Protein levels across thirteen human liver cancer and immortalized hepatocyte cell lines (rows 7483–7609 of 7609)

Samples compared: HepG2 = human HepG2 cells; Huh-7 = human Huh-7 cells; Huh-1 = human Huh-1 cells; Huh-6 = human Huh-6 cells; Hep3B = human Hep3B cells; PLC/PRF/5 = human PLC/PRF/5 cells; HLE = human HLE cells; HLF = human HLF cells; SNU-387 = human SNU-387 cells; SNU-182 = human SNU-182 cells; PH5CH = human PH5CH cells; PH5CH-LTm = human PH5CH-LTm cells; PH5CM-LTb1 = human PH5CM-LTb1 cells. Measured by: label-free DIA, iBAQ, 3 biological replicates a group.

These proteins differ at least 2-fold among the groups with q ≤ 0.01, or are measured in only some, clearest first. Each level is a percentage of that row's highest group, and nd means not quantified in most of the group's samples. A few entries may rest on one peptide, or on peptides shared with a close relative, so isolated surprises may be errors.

gene,description,HepG2,Huh-7,Huh-1,Huh-6,Hep3B,PLC/PRF/5,HLE,HLF,SNU-387,SNU-182,PH5CH,PH5CH-LTm,PH5CM-LTb1
RESF1,Retroelement silencing factor 1,nd,nd,nd,100,nd,nd,nd,39,nd,nd,nd,nd,nd
ZNF581,Zinc finger protein 581,95,59,100,82,41,73,98,97,nd,91,99,nd,nd
MUL1,Mitochondrial ubiquitin ligase activator of NFKB 1,96,61,87,92,64,95,100,40,96,92,79,34,nd
IGFBP5,Insulin-like growth factor-binding protein 5,nd,nd,nd,nd,nd,nd,nd,nd,38,100,nd,nd,nd
KMT2E,Inactive histone-lysine N-methyltransferase 2E,100,84,40,50,56,79,43,52,44,40,40,77,72
ING5,Inhibitor of growth protein 5,64,64,75,100,66,45,42,42,57,34,60,67,65
TAF6L,TAF6-like RNA polymerase II p300/CBP-associated factor-associated factor 65 kDa subunit 6L,66,60,98,73,72,72,74,100,39,61,59,86,71
DSCR9,Down syndrome critical region protein 9,nd,48,nd,61,nd,nd,nd,nd,52,52,nd,nd,100
SMG5,Nonsense-mediated mRNA decay factor SMG5,68,70,100,69,80,71,68,66,33,37,90,87,72
LRRK1,Leucine-rich repeat serine/threonine-protein kinase 1,58,39,54,77,100,77,77,68,84,63,73,71,72
GFOD2,Glucose-fructose oxidoreductase domain-containing protein 2,76,89,100,33,49,nd,90,75,69,62,81,nd,nd
C3orf38,Uncharacterized protein C3orf38,71,100,83,83,65,92,80,98,56,55,69,35,45
NRBF2,Nuclear receptor-binding factor 2,88,63,100,94,56,79,54,44,87,96,68,87,77
RPL29,Large ribosomal subunit protein eL29,47,52,50,53,46,56,57,50,46,48,56,100,85
VMA12,Vacuolar ATPase assembly protein VMA12,40,37,41,72,33,90,100,53,50,83,61,61,52
GNPTG,N-acetylglucosamine-1-phosphotransferase subunit gamma,73,66,46,39,76,100,58,43,89,49,81,51,84
CYREN,Cell cycle regulator of non-homologous end joining,61,57,70,86,54,100,53,48,nd,36,50,nd,34
TUSC1,Tumor suppressor candidate gene 1 protein,nd,nd,nd,nd,nd,nd,42,41,nd,100,33,nd,nd
CENPE,Centromere-associated protein E,44,69,70,82,72,73,70,77,42,95,100,95,95
WDR81,WD repeat-containing protein 81,90,84,100,58,86,56,39,60,57,50,70,72,82
GEMIN6,Gem-associated protein 6,51,61,39,59,61,36,100,62,48,59,53,66,78
SEC22A,Vesicle-trafficking protein SEC22a,50,40,41,76,43,100,67,74,70,48,52,63,79
TNRC6B,Trinucleotide repeat-containing gene 6B protein,68,66,59,72,89,81,68,100,42,62,86,52,65
PI4KAP2,Putative phosphatidylinositol 4-kinase alpha-like protein P2,nd,100,nd,99,nd,91,nd,nd,nd,41,nd,nd,nd
C18orf21,UPF0711 protein C18orf21,65,45,85,100,54,89,71,67,46,83,83,86,72
DCTN6,Dynactin subunit 6,69,72,59,67,50,100,96,97,90,69,68,42,50
EBI3,Interleukin-27 subunit beta,nd,nd,nd,nd,nd,39,nd,100,nd,nd,nd,nd,nd
DYNLRB1,Dynein light chain roadblock-type 1,41,74,48,45,62,47,83,53,100,70,87,34,47
PPP2CA,Serine/threonine-protein phosphatase 2A catalytic subunit alpha isoform,48,37,45,50,48,69,100,70,45,63,58,60,59
CSNK1G3,Casein kinase I isoform gamma-3,59,72,80,34,40,100,77,83,61,47,59,54,66
SNRPD1,Small nuclear ribonucleoprotein Sm D1,96,79,96,73,78,75,87,100,48,74,67,54,60
MRPL53,Large ribosomal subunit protein mL53,86,46,84,57,57,65,100,63,49,51,47,60,53
CYP3A7,Cytochrome P450 3A7,34,100,nd,nd,63,nd,nd,nd,nd,nd,nd,nd,nd
MT-ND4,NADH-ubiquinone oxidoreductase chain 4,54,57,51,48,65,47,74,51,100,78,66,nd,85
SNAPIN,SNARE-associated protein Snapin,55,51,43,46,97,92,100,82,47,71,98,50,40
CORO2B,Coronin-2B,nd,nd,nd,nd,nd,nd,100,nd,nd,99,35,nd,nd
TRAF6,TNF receptor-associated factor 6,52,37,62,60,100,49,41,69,60,99,69,75,86
SAP30BP,SAP30-binding protein,57,50,38,52,62,49,100,57,47,44,57,57,51
RPL17,Large ribosomal subunit protein uL22,91,85,89,98,73,100,70,89,50,84,80,81,78
KBTBD12,Kelch repeat and BTB domain-containing protein 12,44,64,50,42,64,45,61,46,39,58,68,90,100
NUDT22,Uridine diphosphate glucose pyrophosphatase NUDT22,nd,nd,82,100,81,63,99,65,nd,41,100,nd,nd
NME1,Nucleoside diphosphate kinase A,89,100,74,58,56,69,49,74,41,51,51,48,63
ELK3,ETS domain-containing protein Elk-3,nd,nd,nd,nd,nd,nd,54,39,49,nd,63,96,100
BIRC2,Baculoviral IAP repeat-containing protein 2,39,84,42,75,78,67,77,71,100,49,63,78,65
RBP5,Retinol-binding protein 5,100,59,nd,71,45,nd,nd,nd,nd,nd,nd,nd,nd
MRRF,"Ribosome-recycling factor, mitochondrial",45,39,82,63,64,62,100,38,42,64,78,92,76
ARHGEF39,Rho guanine nucleotide exchange factor 39,nd,78,51,58,49,100,55,46,nd,nd,nd,nd,nd
SH3D19,SH3 domain-containing protein 19,45,55,51,42,80,47,100,71,49,44,52,43,42
DHX35,Probable ATP-dependent RNA helicase DHX35,71,55,100,52,72,54,96,87,61,64,54,70,48
SENP3,Sentrin-specific protease 3,58,51,100,78,56,71,46,80,38,45,71,57,76
FBXO46,F-box only protein 46,nd,nd,nd,nd,100,nd,nd,nd,nd,nd,43,nd,nd
MICOS10,MICOS complex subunit MIC10,69,60,44,74,80,100,73,79,96,61,55,93,81
SMG1,Serine/threonine-protein kinase SMG1,100,68,52,71,69,68,55,98,39,45,67,90,55
GNAZ,Guanine nucleotide-binding protein G(z) subunit alpha,100,42,nd,nd,nd,nd,nd,nd,nd,nd,nd,nd,nd
NSMAF,Protein FAN,51,53,37,95,nd,42,50,48,76,66,51,76,100
NELFCD,Negative elongation factor C/D,97,99,84,73,100,72,72,76,48,59,92,80,97
NUP188,Nucleoporin NUP188,87,63,92,87,62,66,69,100,50,55,73,96,87
PAXIP1,PAX-interacting protein 1,60,100,65,70,67,61,50,56,38,36,66,70,75
TMEM254,Transmembrane protein 254,95,43,96,63,79,88,48,64,nd,100,nd,nd,nd
LANCL2,LanC-like protein 2,60,46,68,56,100,88,48,84,65,57,66,85,75
NKRF,NF-kappa-B-repressing factor,82,69,100,79,52,87,53,55,44,83,54,64,45
HYI,Putative hydroxypyruvate isomerase,nd,100,58,39,51,42,42,23,53,29,40,nd,19
FBXL4,F-box/LRR-repeat protein 4,61,nd,43,42,nd,53,54,41,100,nd,nd,nd,nd
ZBED4,Zinc finger BED domain-containing protein 4,nd,100,nd,38,94,nd,42,nd,nd,nd,93,55,53
TOX3,TOX high mobility group box family member 3,62,79,100,48,82,65,73,62,74,69,74,97,98
SDHB,"Succinate dehydrogenase [ubiquinone] iron-sulfur subunit, mitochondrial",100,78,84,64,77,90,76,65,46,91,71,58,50
MRPL14,Large ribosomal subunit protein uL14m,100,51,55,58,52,63,58,57,50,51,52,48,44
PAQR8,Membrane progestin receptor beta,nd,nd,nd,nd,100,44,nd,nd,nd,nd,nd,nd,nd
PHF19,PHD finger protein 19,nd,nd,nd,96,48,nd,83,51,nd,nd,87,91,100
YEATS2,YEATS domain-containing protein 2,74,100,63,78,77,46,77,69,93,71,85,88,85
POLA1,DNA polymerase alpha catalytic subunit,46,66,64,51,51,100,83,88,57,46,47,79,52
PRMT7,Protein arginine N-methyltransferase 7,86,61,nd,100,46,64,52,83,nd,72,49,58,53
CDC27,Cell division cycle protein 27 homolog,57,48,71,68,40,67,100,71,75,74,45,56,55
CLTCL1,Clathrin heavy chain 2,nd,51,nd,100,41,64,nd,nd,nd,nd,nd,nd,nd
BRD7,Bromodomain-containing protein 7,77,72,60,70,55,47,100,80,42,76,71,59,62
ZMYND19,Zinc finger MYND domain-containing protein 19,nd,74,43,100,nd,63,46,60,nd,nd,nd,nd,nd
TOP1MT,"DNA topoisomerase I, mitochondrial",87,100,84,74,77,65,80,94,47,58,60,nd,nd
SUPT7L,STAGA complex 65 subunit gamma,61,64,100,90,86,60,83,76,67,98,62,88,50
AP2S1,AP-2 complex subunit sigma,58,54,66,52,51,69,42,69,78,100,64,62,62
SYS1,Protein SYS1 homolog,69,70,100,97,67,92,nd,nd,62,51,58,70,43
BCL7A,B-cell CLL/lymphoma 7 protein family member A,50,80,52,64,100,nd,nd,nd,nd,51,78,nd,nd
LIMS1,LIM and senescent cell antigen-like-containing domain protein 1,61,55,76,75,58,66,71,100,95,96,44,61,58
AFF4,AF4/FMR2 family member 4,47,48,57,41,44,44,57,55,47,65,76,100,57
CFB,Complement factor B,100,nd,nd,nd,nd,nd,nd,nd,49,nd,nd,nd,nd
VPS8,Vacuolar protein sorting-associated protein 8 homolog,100,49,77,73,57,62,67,60,90,97,52,43,53
SSBP4,Single-stranded DNA-binding protein 4,nd,nd,nd,nd,nd,nd,72,59,nd,49,54,100,77
BMP2K,BMP-2-inducible protein kinase,52,75,61,91,58,68,59,51,100,61,68,59,48
DYNC2I1,Cytoplasmic dynein 2 intermediate chain 1,nd,nd,nd,nd,nd,47,nd,nd,nd,100,nd,nd,nd
SSX2,Protein SSX2,nd,nd,100,nd,nd,56,nd,50,nd,nd,nd,nd,nd
RETREG1,Reticulophagy regulator 1,nd,nd,nd,100,nd,nd,nd,nd,nd,42,nd,nd,nd
POLR2H,"DNA-directed RNA polymerases I, II, and III subunit RPABC3",53,72,85,77,88,100,54,55,67,47,80,81,96
EIF4E2,Eukaryotic translation initiation factor 4E type 2,57,54,55,59,50,70,50,60,73,60,65,100,82
LAMA3,Laminin subunit alpha-3,nd,nd,nd,nd,nd,nd,100,48,nd,nd,nd,nd,nd
PEAR1,Platelet endothelial aggregation receptor 1,nd,nd,nd,nd,nd,nd,nd,nd,nd,nd,42,100,nd
DSN1,Kinetochore-associated protein DSN1 homolog,70,48,70,47,65,67,64,99,73,59,100,68,60
PIP4K2B,Phosphatidylinositol 5-phosphate 4-kinase type-2 beta,100,63,65,49,61,68,72,62,79,72,71,69,58
RECQL5,ATP-dependent DNA helicase Q5,77,65,76,58,82,77,76,54,55,100,65,51,44
CHML,Rab proteins geranylgeranyltransferase component A 2,80,75,72,73,78,64,67,98,43,76,100,99,91
IFT57,Intraflagellar transport protein 57 homolog,53,100,63,55,67,70,80,69,nd,49,nd,nd,nd
DNAL1,Dynein axonemal light chain 1,nd,nd,nd,nd,nd,47,100,71,nd,nd,87,nd,nd
RPS17,Small ribosomal subunit protein eS17,90,86,86,100,73,92,84,87,50,81,74,66,77
MPHOSPH6,M-phase phosphoprotein 6,68,100,89,60,84,47,74,55,53,98,78,63,69
GTF2B,Transcription initiation factor IIB,74,58,61,74,48,65,56,72,69,52,52,78,100
TMC6,Transmembrane channel-like protein 6,79,70,nd,nd,100,47,nd,nd,nd,nd,nd,nd,nd
ANKZF1,tRNA endonuclease ANKZF1,70,48,96,70,60,70,50,79,54,77,65,73,100
CHMP7,Charged multivesicular body protein 7,55,78,49,51,55,81,96,81,59,54,73,85,100
ANAPC2,Anaphase-promoting complex subunit 2,95,77,78,90,73,100,54,66,53,71,49,70,72
EEF1AKMT1,EEF1A lysine methyltransferase 1,50,nd,nd,49,100,51,81,97,nd,nd,nd,nd,nd
BLOC1S1,Biogenesis of lysosome-related organelles complex 1 subunit 1,58,52,60,64,86,100,76,73,65,50,74,85,67
NDUFAB1,"Acyl carrier protein, mitochondrial",100,51,84,65,92,63,72,46,77,57,69,49,58
U2AF2,Splicing factor U2AF 65 kDa subunit,84,68,99,70,85,77,61,100,49,65,64,63,64
PLEKHM1,Pleckstrin homology domain-containing family M member 1,52,nd,64,67,56,53,100,99,90,47,76,66,nd
WDR19,WD repeat-containing protein 19,100,64,nd,55,74,48,82,87,79,nd,nd,99,87
ANO8,Anoctamin-8,nd,nd,nd,nd,49,nd,nd,nd,nd,100,nd,nd,nd
RBP2,Retinol-binding protein 2,nd,72,nd,100,nd,nd,nd,nd,nd,nd,nd,nd,nd
TEX36,Testis-expressed protein 36,46,75,59,55,56,35,100,39,63,62,61,nd,nd
MGP,Matrix Gla protein,nd,nd,nd,nd,nd,nd,nd,nd,60,100,nd,nd,nd
PKP1,Plakophilin-1,nd,nd,nd,nd,nd,nd,nd,nd,100,nd,nd,nd,nd
CST4,Cystatin-S,nd,nd,nd,100,nd,nd,nd,nd,nd,nd,nd,nd,nd
AP1M2,AP-1 complex subunit mu-2,nd,nd,nd,100,nd,nd,nd,nd,nd,nd,nd,nd,nd
CYP4X1,Cytochrome P450 4X1,nd,nd,nd,100,nd,nd,nd,nd,nd,nd,nd,nd,nd
CYP2W1,Cytochrome P450 2W1,100,nd,nd,nd,nd,nd,nd,nd,nd,nd,nd,nd,nd
CA4,Carbonic anhydrase 4,nd,nd,nd,100,nd,nd,nd,nd,nd,nd,nd,nd,nd
ERVH48-1,Suppressyn,nd,nd,nd,100,nd,nd,nd,nd,nd,nd,nd,nd,nd
SULT1B1,Sulfotransferase 1B1,nd,nd,100,nd,nd,nd,nd,nd,nd,nd,nd,nd,nd
UGT1A10,UDP-glucuronosyltransferase 1A10,nd,nd,nd,nd,nd,nd,nd,nd,100,nd,nd,nd,nd
SLC14A1,Urea transporter 1,nd,nd,nd,nd,nd,nd,nd,nd,100,nd,nd,nd,nd